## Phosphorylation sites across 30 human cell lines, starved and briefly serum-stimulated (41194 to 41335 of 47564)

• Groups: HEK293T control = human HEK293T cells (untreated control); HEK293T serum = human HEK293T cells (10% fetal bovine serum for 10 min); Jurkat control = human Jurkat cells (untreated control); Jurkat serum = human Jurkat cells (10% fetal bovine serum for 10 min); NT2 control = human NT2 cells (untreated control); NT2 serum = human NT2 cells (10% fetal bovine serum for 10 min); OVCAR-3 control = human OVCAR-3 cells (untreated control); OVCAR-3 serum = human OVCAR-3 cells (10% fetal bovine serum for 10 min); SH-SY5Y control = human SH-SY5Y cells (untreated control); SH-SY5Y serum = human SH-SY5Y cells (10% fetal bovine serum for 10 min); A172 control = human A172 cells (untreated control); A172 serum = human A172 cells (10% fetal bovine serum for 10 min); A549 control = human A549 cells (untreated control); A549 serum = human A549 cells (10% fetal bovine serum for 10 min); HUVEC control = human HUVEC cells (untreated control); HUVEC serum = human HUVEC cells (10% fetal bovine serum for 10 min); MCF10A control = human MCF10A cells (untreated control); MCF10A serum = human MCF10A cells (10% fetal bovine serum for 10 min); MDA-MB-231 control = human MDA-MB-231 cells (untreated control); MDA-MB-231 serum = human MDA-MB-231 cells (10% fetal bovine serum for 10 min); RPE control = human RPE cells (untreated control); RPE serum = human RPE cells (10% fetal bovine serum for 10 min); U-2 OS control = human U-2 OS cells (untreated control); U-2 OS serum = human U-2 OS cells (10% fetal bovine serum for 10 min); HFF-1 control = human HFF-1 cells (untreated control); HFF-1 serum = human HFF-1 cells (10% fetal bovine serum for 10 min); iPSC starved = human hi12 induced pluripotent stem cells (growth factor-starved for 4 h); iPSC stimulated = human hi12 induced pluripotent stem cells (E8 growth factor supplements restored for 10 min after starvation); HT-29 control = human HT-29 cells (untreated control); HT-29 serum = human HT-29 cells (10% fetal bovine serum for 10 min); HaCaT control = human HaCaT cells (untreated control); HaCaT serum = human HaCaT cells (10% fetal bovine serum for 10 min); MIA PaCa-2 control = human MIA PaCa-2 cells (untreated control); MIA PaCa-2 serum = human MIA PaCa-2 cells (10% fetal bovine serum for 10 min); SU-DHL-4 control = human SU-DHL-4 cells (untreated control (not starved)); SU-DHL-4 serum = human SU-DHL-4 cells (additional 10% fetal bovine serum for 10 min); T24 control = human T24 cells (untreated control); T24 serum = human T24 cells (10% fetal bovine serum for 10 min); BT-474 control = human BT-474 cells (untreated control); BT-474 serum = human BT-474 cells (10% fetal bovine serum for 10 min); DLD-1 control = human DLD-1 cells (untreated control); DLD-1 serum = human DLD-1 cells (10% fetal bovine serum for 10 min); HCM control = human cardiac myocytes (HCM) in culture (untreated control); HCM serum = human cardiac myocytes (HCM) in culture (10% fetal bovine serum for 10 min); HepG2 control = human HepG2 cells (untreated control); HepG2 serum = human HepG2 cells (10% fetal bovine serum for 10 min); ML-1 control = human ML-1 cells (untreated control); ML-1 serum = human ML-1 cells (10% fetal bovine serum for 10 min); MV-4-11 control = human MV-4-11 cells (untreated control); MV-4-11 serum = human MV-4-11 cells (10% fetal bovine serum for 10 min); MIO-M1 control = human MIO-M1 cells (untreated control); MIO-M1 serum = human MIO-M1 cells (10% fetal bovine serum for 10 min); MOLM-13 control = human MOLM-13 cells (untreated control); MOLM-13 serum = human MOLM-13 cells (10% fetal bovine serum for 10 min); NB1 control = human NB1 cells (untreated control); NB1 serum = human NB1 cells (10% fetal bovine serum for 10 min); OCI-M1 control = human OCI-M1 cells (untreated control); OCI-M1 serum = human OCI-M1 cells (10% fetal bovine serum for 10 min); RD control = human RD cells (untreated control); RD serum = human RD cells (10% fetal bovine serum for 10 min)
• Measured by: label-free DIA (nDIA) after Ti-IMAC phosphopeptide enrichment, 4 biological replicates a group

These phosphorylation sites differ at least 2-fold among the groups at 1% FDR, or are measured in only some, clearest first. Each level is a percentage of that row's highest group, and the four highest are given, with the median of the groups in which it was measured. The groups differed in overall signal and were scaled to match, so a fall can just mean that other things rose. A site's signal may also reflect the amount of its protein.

SP2 S386 (Transcription factor Sp2) [Q02086]: MOLM-13 control (100), MOLM-13 serum (5); TMEM169 T36 (Transmembrane protein 169) [Q96HH4]: NB1 control (100), NB1 serum (56), SH-SY5Y control (10), SH-SY5Y serum (7); UCHL1 S125 (Ubiquitin carboxyl-terminal hydrolase isozyme L1) [P09936]: iPSC starved (100), iPSC stimulated (52), OVCAR-3 serum (13), OVCAR-3 control (7); C11orf24 S232 (Uncharacterized protein C11orf24) [Q96F05]: OCI-M1 serum (100), OCI-M1 control (97), NB1 control (40), NB1 serum (7); KIF26A T1264 (Kinesin-like protein KIF26A) [Q9ULI4]: SH-SY5Y control (100), SH-SY5Y serum (8); TULP4 S565 (Tubby-related protein 4) [Q9NRJ4]: NB1 control (100), MIO-M1 control (33), NB1 serum (25), MIO-M1 serum (25), median of 10 (17); ZNF326 S121 (DBIRD complex subunit ZNF326) [Q5BKZ1]: OVCAR-3 serum (100), RD serum (94), DLD-1 serum (84), DLD-1 control (60), median of 10 (42); DMXL1 S1285 (DmX-like protein 1) [Q9Y485]: SU-DHL-4 serum (100), SU-DHL-4 control (50), NT2 control (20), Jurkat serum (19), median of 6 (19); TIAM2 S158 (Rho guanine nucleotide exchange factor TIAM2) [Q8IVF5]: U-2 OS control (100), MDA-MB-231 control (86), HUVEC control (83), SH-SY5Y control (67), median of 10 (34); PRDM16 S477 (Histone-lysine N-methyltransferase PRDM16) [Q9HAZ2]: RPE serum (100), HCM serum (96), HCM control (46), RPE control (5); CEP350 S365 (Centrosome-associated protein 350) [Q5VT06]: SH-SY5Y control (100), MV-4-11 control (67), RD control (33), MOLM-13 control (28), median of 8 (15).
PBXIP1 S10 (Pre-B-cell leukemia transcription factor-interacting protein 1) [Q96AQ6]: RD serum (100), RD control (100), iPSC stimulated (32), iPSC starved (20); FAM53B S294 (Protein FAM53B) [Q14153]: NB1 serum (100), NB1 control (81), SU-DHL-4 serum (55), OCI-M1 control (45), median of 12 (38); TBC1D5 T560 (TBC1 domain family member 5) [Q92609]: HFF-1 serum (100), HFF-1 control (4); TXLNA S19 (Alpha-taxilin) [P40222]: NT2 control (100), NT2 serum (4); CGNL1 S431 (Cingulin-like protein 1) [Q0VF96]: ML-1 control (100), iPSC stimulated (53), ML-1 serum (49), HUVEC serum (48), median of 12 (27); ZNF703 Y299 (Zinc finger protein 703) [Q9H7S9]: DLD-1 serum (100), HT-29 control (55), DLD-1 control (38), HT-29 serum (17), median of 8 (14); PCNP T80 (PEST proteolytic signal-containing nuclear protein) [Q8WW12]: T24 control (100), DLD-1 control (81), T24 serum (63), U-2 OS serum (14), median of 8 (14); TOPORS T862 (E3 ubiquitin-protein ligase Topors) [Q9NS56]: MV-4-11 control (100), OCI-M1 serum (35), OCI-M1 control (15), MV-4-11 serum (8); SENP3 S217 (Sentrin-specific protease 3) [Q9H4L4]: HepG2 control (100), OCI-M1 control (37), OCI-M1 serum (18), HepG2 serum (13), median of 6 (13); SARG S149 (Specifically androgen-regulated gene protein) [Q9BW04]: MCF10A serum (100), HaCaT serum (50), HaCaT control (49), OVCAR-3 control (46), median of 8 (24); DLG5 S295 (Disks large homolog 5) [Q8TDM6]: HaCaT control (100), HaCaT serum (82), T24 serum (39), MCF10A control (36), median of 12 (12).
GTPBP6 T429 (Putative GTP-binding protein 6) [O43824]: MIA PaCa-2 serum (100), MIA PaCa-2 control (8); CLDN2 S225 (Claudin-2) [P57739]: A549 control (100), A549 serum (63), DLD-1 serum (10), DLD-1 control (6); BCR S823 (Breakpoint cluster region protein) [P11274]: HepG2 serum (100), HUVEC control (61), HepG2 control (30), HUVEC serum (13), median of 6 (13); ABLIM1 S612 (Actin-binding LIM protein 1) [O14639]: U-2 OS control (100), U-2 OS serum (99), DLD-1 serum (50), OVCAR-3 serum (37), median of 8 (37); PLEKHM3 S324 (Pleckstrin homology domain-containing family M member 3) [Q6ZWE6]: NB1 control (100), NB1 serum (86), RD serum (27), RD control (4); CBL S17 (E3 ubiquitin-protein ligase CBL) [P22681]: MV-4-11 serum (100), MV-4-11 control (5); SETD1A Y273 (Histone-lysine N-methyltransferase SETD1A) [O15047]: iPSC stimulated (100), iPSC starved (46), ML-1 control (44), ML-1 serum (8); NBEA T1730 (Neurobeachin) [Q8NFP9]: NB1 serum (100), NB1 control (70), BT-474 serum (41), BT-474 control (37), median of 6 (37); RASA2 S555 (Ras GTPase-activating protein 2) [Q15283]: HCM control (100), SH-SY5Y control (68), SH-SY5Y serum (54), HCM serum (15), median of 6 (15); CEP350 S1551 (Centrosome-associated protein 350) [Q5VT06]: HaCaT control (100), HaCaT serum (77), Jurkat control (54), SU-DHL-4 control (37), median of 8 (29); CCDC88A S459 (Girdin) [Q3V6T2]: RD serum (100), RD control (62), SH-SY5Y control (54), NT2 control (33), median of 8 (26).
RAD50 S369 (DNA repair protein RAD50) [Q92878]: SU-DHL-4 serum (100), SU-DHL-4 control (66), MCF10A serum (24), MCF10A control (4); TRIP6 Y149 (Thyroid receptor-interacting protein 6) [Q15654]: MCF10A control (100), RPE serum (19), RPE control (6), MCF10A serum (4); HMBOX1 S214 (Homeobox-containing protein 1) [Q6NT76]: OCI-M1 serum (100), SH-SY5Y serum (98), SH-SY5Y control (72), OCI-M1 control (61), median of 8 (24); AGTPBP1 Y1172 (Cytosolic carboxypeptidase 1) [Q9UPW5]: iPSC starved (100), MOLM-13 serum (95), DLD-1 serum (88), iPSC stimulated (59), median of 10 (23); SLC6A15 S55 (Sodium-dependent neutral amino acid transporter B(0)AT2) [Q9H2J7]: HEK293T serum (100), HEK293T control (99), MCF10A serum (77), iPSC stimulated (36), median of 6 (36); ZNF281 S853 (Zinc finger protein 281) [Q9Y2X9]: A549 serum (100), iPSC stimulated (76), U-2 OS control (58), SH-SY5Y serum (34), median of 8 (29); COPE S30 (Coatomer subunit epsilon) [O14579]: RD control (100), A172 control (85), RD serum (69), ML-1 control (18), median of 6 (18); RAI1 S1596 (Retinoic acid-induced protein 1) [Q7Z5J4]: MDA-MB-231 control (100), MDA-MB-231 serum (47), OVCAR-3 serum (7), OVCAR-3 control (4); GPRC5A Y320 (Retinoic acid-induced protein 3) [Q8NFJ5]: MIA PaCa-2 serum (100), MCF10A serum (13), MIA PaCa-2 control (4), MCF10A control (3); ZC3H11A T762 (Zinc finger CCCH domain-containing protein 11A) [O75152]: HEK293T serum (100), MCF10A control (63), BT-474 serum (60), MCF10A serum (52), median of 6 (52); MGLL T10 (Monoglyceride lipase) [Q99685]: HT-29 serum (100), HCM control (93), HT-29 control (77), HCM serum (10).
ZNF839 S316 (Zinc finger protein 839) [A8K0R7]: HaCaT serum (100), Jurkat control (99), MIA PaCa-2 serum (73), OVCAR-3 serum (65), median of 14 (30); ACTN4 Y611 (Alpha-actinin-4) [O43707]: HT-29 serum (100), MIO-M1 serum (77), MIO-M1 control (60), ML-1 control (48), median of 14 (17); DNAJC3 S274 (DnaJ homolog subfamily C member 3) [Q13217]: HepG2 control (100), HepG2 serum (98), HCM control (37), HFF-1 serum (33), median of 8 (32); RAI1 T65 (Retinoic acid-induced protein 1) [Q7Z5J4]: OVCAR-3 serum (100), MDA-MB-231 serum (88), OVCAR-3 control (67), A549 serum (44), median of 12 (30); SLC43A1 Y251 (Large neutral amino acids transporter small subunit 3) [O75387]: MOLM-13 serum (100), MOLM-13 control (94), HUVEC serum (75), HUVEC control (39), median of 6 (39); REPS1 S740 (RalBP1-associated Eps domain-containing protein 1) [Q96D71]: HCM serum (100), U-2 OS serum (45), HCM control (15), U-2 OS control (4); PHYHIPL S25 (Phytanoyl-CoA hydroxylase-interacting protein-like) [Q96FC7]: HepG2 serum (100), HepG2 control (94), SH-SY5Y control (46), NB1 control (39), median of 6 (39); TNS4 S277 (Tensin-4) [Q8IZW8]: DLD-1 serum (100), A549 serum (97), DLD-1 control (74), A549 control (7); TNK1 S96 (Non-receptor tyrosine-protein kinase TNK1) [Q13470]: HaCaT control (100), HaCaT serum (87), OVCAR-3 serum (28), NT2 control (27), median of 8 (24); PLEKHN1 T383 (Pleckstrin homology domain-containing family N member 1) [Q494U1]: HaCaT control (100), BT-474 control (34), HaCaT serum (13), BT-474 serum (6); COBL S1227 (Protein cordon-bleu) [O75128]: iPSC starved (100), iPSC stimulated (66), BT-474 serum (29), HaCaT serum (29), median of 8 (20).
TMEM201 S545 (Transmembrane protein 201) [Q5SNT2]: MIA PaCa-2 control (100), OVCAR-3 control (12), MIA PaCa-2 serum (5), OVCAR-3 serum (4); KIAA1217 S1255 (Sickle tail protein homolog) [Q5T5P2]: OVCAR-3 control (100), MCF10A serum (64), OVCAR-3 serum (47), MCF10A control (45), median of 12 (14); BAZ1A S1371 (Bromodomain adjacent to zinc finger domain protein 1A) [Q9NRL2]: Jurkat control (100), Jurkat serum (86), OVCAR-3 control (59), OVCAR-3 serum (59), median of 6 (59); BRD1 S852 (Bromodomain-containing protein 1) [O95696]: MCF10A control (100), MV-4-11 control (90), MV-4-11 serum (67), MCF10A serum (39), median of 10 (33); NRK S1149 (Nik-related protein kinase) [Q7Z2Y5]: BT-474 serum (100), BT-474 control (93), NT2 control (87), NT2 serum (4); USP31 S54 (Ubiquitin carboxyl-terminal hydrolase 31) [Q70CQ4]: HUVEC serum (100), HUVEC control (4); BLNK S293 (B-cell linker protein) [Q8WV28]: SU-DHL-4 serum (100), BT-474 control (95), SU-DHL-4 control (93), BT-474 serum (82), median of 6 (82); KANSL1L Y770 (KAT8 regulatory NSL complex subunit 1-like protein) [A0AUZ9]: HCM serum (100), RD control (83), HT-29 control (81), RD serum (65), median of 12 (52); MAP3K12 S695 (Mitogen-activated protein kinase kinase kinase 12) [Q12852]: MIO-M1 serum (100), NB1 serum (22), HCM serum (20), HCM control (18), median of 10 (16); NHSL3 Y678 (NHS-like protein 3) [Q9P206]: BT-474 serum (100), OVCAR-3 serum (92), MCF10A serum (84), HaCaT serum (80), median of 28 (24); IKBKB Y261 (Inhibitor of nuclear factor kappa-B kinase subunit beta) [O14920]: MOLM-13 serum (100), MOLM-13 control (5).
GAREM1 S484 (GRB2-associated and regulator of MAPK protein 1) [Q9H706]: SH-SY5Y control (100), SH-SY5Y serum (73), ML-1 serum (14), ML-1 control (11); PRDM2 S747 (PR domain zinc finger protein 2) [Q13029]: SU-DHL-4 serum (100), OVCAR-3 serum (97), SU-DHL-4 control (73), OVCAR-3 control (60), median of 8 (23); USP51 S121 (Ubiquitin carboxyl-terminal hydrolase 51) [Q70EK9]: OCI-M1 control (100), RD control (32), RD serum (15), OCI-M1 serum (9); PLEKHA4 S527 (Pleckstrin homology domain-containing family A member 4) [Q9H4M7]: OVCAR-3 serum (100), MIO-M1 control (40), MIO-M1 serum (33), OVCAR-3 control (3); ALDOC S36 (Fructose-bisphosphate aldolase C) [P09972]: HepG2 control (100), HepG2 serum (93), HCM serum (92), NB1 serum (51), median of 12 (26); DOCK8 T882 (Dedicator of cytokinesis protein 8) [Q8NF50]: SU-DHL-4 control (100), SU-DHL-4 serum (68), MV-4-11 control (10), MV-4-11 serum (8); USP31 S803 (Ubiquitin carboxyl-terminal hydrolase 31) [Q70CQ4]: MCF10A control (100), MCF10A serum (57), T24 control (18), T24 serum (12); VPS13B T1025 (Intermembrane lipid transfer protein VPS13B) [Q7Z7G8]: MCF10A control (100), U-2 OS control (83), ML-1 control (76), MDA-MB-231 control (68), median of 18 (53); FAM110B S131 (Protein FAM110B) [Q8TC76]: BT-474 control (100), MIO-M1 control (51), HCM control (14), BT-474 serum (7), median of 6 (7); TICRR Y1621 (Treslin) [Q7Z2Z1]: OCI-M1 control (100), OCI-M1 serum (58), HT-29 control (26), HEK293T serum (16), median of 6 (16); ARHGAP12 T424 (Rho GTPase-activating protein 12) [Q8IWW6]: HCM control (100), ML-1 control (56), HepG2 serum (42), HCM serum (20), median of 12 (14).
PDE3B S37 (cGMP-inhibited 3',5'-cyclic phosphodiesterase 3B) [Q13370]: MV-4-11 serum (100), MV-4-11 control (68), MOLM-13 serum (23), MOLM-13 control (5); GAS2L1 S486 (GAS2-like protein 1) [Q99501]: MDA-MB-231 control (100), OVCAR-3 control (54), HaCaT control (44), A172 control (37), median of 14 (28); USH1C S463 (Harmonin) [Q9Y6N9]: A549 control (100), A549 serum (17), HT-29 serum (9), HT-29 control (6); PHLDB1 T332 (Pleckstrin homology-like domain family B member 1) [Q86UU1]: OCI-M1 serum (100), OCI-M1 control (5); ARMC5 T506 and/or S510 (Armadillo repeat-containing protein 5) [Q96C12]: Jurkat serum (100), Jurkat control (85), HEK293T control (55), iPSC starved (43), median of 10 (37); TATDN2 S284 (3'-5' RNA nuclease TATDN2) [Q93075]: SU-DHL-4 serum (100), iPSC starved (42), iPSC stimulated (28), SU-DHL-4 control (15), median of 6 (15); LEMD2 S497 (LEM domain-containing protein 2) [Q8NC56]: Jurkat control (100), Jurkat serum (96), MOLM-13 serum (61), A172 control (58), median of 6 (58); JUN S37 (Transcription factor Jun) [P05412]: HCM serum (100), HCM control (6); SSBP1 S67 (Single-stranded DNA-binding protein, mitochondrial) [Q04837]: ML-1 serum (100), ML-1 control (91), MV-4-11 serum (76), MV-4-11 control (70), median of 30 (32); CUX1 S268 (Homeobox protein cut-like 1) [P39880]: SH-SY5Y serum (100), SH-SY5Y control (6); HDAC4 T638 (Histone deacetylase 4) [P56524]: RD serum (100), RD control (92), HCM control (8), HCM serum (7).
HIRA S567 (Protein HIRA) [P54198]: SH-SY5Y serum (100), HEK293T serum (66), U-2 OS control (55), U-2 OS serum (52), median of 8 (24); FAM135A S33 (Protein FAM135A) [Q9P2D6]: iPSC stimulated (100), MCF10A serum (86), MCF10A control (70), MDA-MB-231 serum (67), median of 6 (67); DIP2B S178 (Disco-interacting protein 2 homolog B) [Q9P265]: HCM control (100), BT-474 control (87), HCM serum (18), BT-474 serum (7); TRIP4 S387 (Activating signal cointegrator 1) [Q15650]: A549 control (100), A549 serum (92), DLD-1 serum (25), DLD-1 control (4); AKR1C3 S232 (Aldo-keto reductase family 1 member C3) [P42330]: HepG2 control (100), HepG2 serum (72), A549 serum (55), A549 control (41), median of 6 (41); CNKSR1 T8 (Connector enhancer of kinase suppressor of ras 1) [Q969H4]: DLD-1 control (100), HaCaT control (65), HaCaT serum (58), DLD-1 serum (3); COG2 S162 (Conserved oligomeric Golgi complex subunit 2) [Q14746]: BT-474 serum (100), BT-474 control (88), NB1 serum (60), DLD-1 control (40), median of 6 (40); LRCH4 S304 (Leucine-rich repeat and calponin homology domain-containing protein 4) [O75427]: RD serum (100), RD control (94), OCI-M1 control (60), OCI-M1 serum (6); ENTPD4 Y337 (Ectonucleoside triphosphate diphosphohydrolase 4) [Q9Y227]: HUVEC control (100), RPE serum (99), HUVEC serum (96), NB1 control (56), median of 6 (56); MCM2 S759 (DNA replication licensing factor MCM2) [P49736]: MOLM-13 serum (100), MOLM-13 control (49), Jurkat control (17), Jurkat serum (8); NCAPG2 T805 (Condensin-2 complex subunit G2) [Q86XI2]: MOLM-13 control (100), MOLM-13 serum (100), T24 control (29), SU-DHL-4 control (27), median of 8 (18).
C2CD5 S671 (C2 domain-containing protein 5) [Q86YS7]: A549 serum (100), HUVEC serum (82), T24 serum (50), T24 control (45), median of 10 (23); ADD3 T651 (Gamma-adducin) [Q9UEY8]: HUVEC control (100), HUVEC serum (4); NSD3 Y111 (Histone-lysine N-methyltransferase NSD3) [Q9BZ95]: OVCAR-3 serum (100), OVCAR-3 control (6); SPEG T2844 (Striated muscle preferentially expressed protein kinase) [Q15772]: A172 serum (100), MIO-M1 control (94), A172 control (85), MIO-M1 serum (9); ZCCHC24 S93 (Zinc finger CCHC domain-containing protein 24) [Q8N2G6]: RD serum (100), RPE control (87), RD control (58), A172 control (44), median of 8 (22); CTNNA2 S475 (Catenin alpha-2) [P26232]: SH-SY5Y control (100), SH-SY5Y serum (90), OVCAR-3 control (24), OVCAR-3 serum (14); GGPS1 S203 (Geranylgeranyl pyrophosphate synthase) [O95749]: HEK293T control (100), SH-SY5Y control (50), HEK293T serum (37), SH-SY5Y serum (24), median of 8 (19); LENG8 S435 (Leukocyte receptor cluster member 8) [Q96PV6]: OVCAR-3 serum (100), MV-4-11 serum (74), OVCAR-3 control (40), MV-4-11 control (6); SCAMP3 S68 (Secretory carrier-associated membrane protein 3) [O14828]: HCM control (100), MIO-M1 serum (68), HCM serum (27), RD control (19), median of 8 (9); NFATC2IP T295 (NFATC2-interacting protein) [Q8NCF5]: SH-SY5Y control (100), OVCAR-3 serum (82), OVCAR-3 control (71), SH-SY5Y serum (10); SPTBN1 T461 (Spectrin beta chain, non-erythrocytic 1) [Q01082]: MDA-MB-231 serum (100), MDA-MB-231 control (100), OVCAR-3 control (21), OVCAR-3 serum (20), median of 6 (20).
PRLR S522 (Prolactin receptor) [P16471]: HCM serum (100), HCM control (97), NT2 control (29), NT2 serum (22); SETX S978 (Probable helicase senataxin) [Q7Z333]: ML-1 serum (100), HCM control (70), MCF10A control (25), MCF10A serum (25), median of 6 (25); WDR24 T498 (GATOR2 complex protein WDR24) [Q96S15]: ML-1 control (100), Jurkat control (84), T24 control (28), ML-1 serum (23), median of 10 (18); EPB41 S180 (Protein 4.1) [P11171]: HepG2 serum (100), NB1 serum (92), NB1 control (82), SH-SY5Y serum (62), median of 8 (50); INPP5D S1156 (Phosphatidylinositol 3,4,5-trisphosphate 5-phosphatase 1) [Q92835]: OCI-M1 serum (100), HT-29 control (80), OCI-M1 control (80), HT-29 serum (44), median of 6 (44); TMEM200A S212 (Transmembrane protein 200A) [Q86VY9]: DLD-1 serum (100), DLD-1 control (94), HCM serum (30), HCM control (17); EPHX1 T384 (Epoxide hydrolase 1) [P07099]: ML-1 control (100), ML-1 serum (62), HepG2 control (43), MIO-M1 control (38), median of 12 (21); PGBD3 T93 (PiggyBac transposable element-derived protein 3) [Q8N328]: ML-1 control (100), ML-1 serum (6); MPHOSPH6 T147 (M-phase phosphoprotein 6) [Q99547]: Jurkat serum (100), Jurkat control (89), iPSC stimulated (88), iPSC starved (71), median of 18 (27); SLC7A3 T606 (Cationic amino acid transporter 3) [Q8WY07]: iPSC starved (100), iPSC stimulated (64), NT2 control (31), NT2 serum (21); YBX1 T80 (Y-box-binding protein 1) [P67809]: HepG2 serum (100), HCM control (87), HCM serum (76), MV-4-11 serum (47), median of 18 (32).
RPS2 Y82 (Small ribosomal subunit protein uS5) [P15880]: RPE serum (100), ML-1 control (74), U-2 OS serum (53), NB1 control (42), median of 8 (37); VRK3 T58 (Serine/threonine-protein kinase VRK3) [Q8IV63]: Jurkat control (100), HEK293T control (63), Jurkat serum (43), MDA-MB-231 control (24), median of 6 (24); DOT1L S582 (Histone-lysine N-methyltransferase, H3 lysine-79 specific) [Q8TEK3]: T24 serum (100), T24 control (98), HepG2 control (22), HepG2 serum (13); HECW2 S1040 (E3 ubiquitin-protein ligase HECW2) [Q9P2P5]: HaCaT control (100), HaCaT serum (73), NT2 control (46), OVCAR-3 control (19), median of 6 (19); CLMP S314 (CXADR-like membrane protein) [Q9H6B4]: HCM control (100), HCM serum (6); MYO9B Y63 (Unconventional myosin-IXb) [Q13459]: A549 control (100), A549 serum (69), Jurkat serum (68), HFF-1 control (65), median of 20 (29); PDHX T240 (Pyruvate dehydrogenase protein X component, mitochondrial) [O00330]: HepG2 control (100), HepG2 serum (6); FOXK1 T407 (Forkhead box protein K1) [P85037]: HCM serum (100), HT-29 control (60), T24 control (52), HCM control (40), median of 8 (31); HSPH1 S336 (Heat shock protein 105 kDa) [Q92598]: MOLM-13 serum (100), MOLM-13 control (67), OCI-M1 serum (20), OCI-M1 control (13); FGFR1 Y653 (Fibroblast growth factor receptor 1) [P11362]: OVCAR-3 control (100), OVCAR-3 serum (92), iPSC stimulated (48), iPSC starved (9); MYT1 S207 (Myelin transcription factor 1) [Q01538]: SH-SY5Y serum (100), SH-SY5Y control (29), NB1 serum (13), NB1 control (10).
SMC4 S195 (Structural maintenance of chromosomes protein 4) [Q9NTJ3]: SU-DHL-4 control (100), SU-DHL-4 serum (80), MOLM-13 control (17), MOLM-13 serum (5); YLPM1 S860 (YLP motif-containing protein 1) [P49750]: U-2 OS serum (100), HCM serum (78), RPE serum (61), HFF-1 serum (60), median of 14 (37); TTC28 Y2295 (Tetratricopeptide repeat protein 28) [Q96AY4]: MV-4-11 control (100), MV-4-11 serum (87), NT2 control (18), NT2 serum (6); BCAS3 Y707 (BCAS3 microtubule associated cell migration factor) [Q9H6U6]: A172 serum (100), A172 control (37), Jurkat serum (31), Jurkat control (3); HELB S1005 (DNA helicase B) [Q8NG08]: MOLM-13 serum (100), MOLM-13 control (87), MV-4-11 control (45), iPSC stimulated (31), median of 6 (31); ARHGAP21 S1514 (Rho GTPase-activating protein 21) [Q5T5U3]: HaCaT control (100), HaCaT serum (42), NT2 control (6), NT2 serum (6); TAPBP T300 (Tapasin) [O15533]: OCI-M1 serum (100), OCI-M1 control (53), MOLM-13 control (8), MOLM-13 serum (7); EIF3G T190 (Eukaryotic translation initiation factor 3 subunit G) [O75821]: HEK293T serum (100), iPSC starved (37), iPSC stimulated (7), HEK293T control (3); TNS4 S309 (Tensin-4) [Q8IZW8]: MCF10A control (100), HT-29 control (73), HT-29 serum (54), DLD-1 serum (11), median of 6 (11); EIF4B S230 (Eukaryotic translation initiation factor 4B) [P23588]: T24 serum (100), OVCAR-3 serum (63), HaCaT serum (45), T24 control (12), median of 6 (12).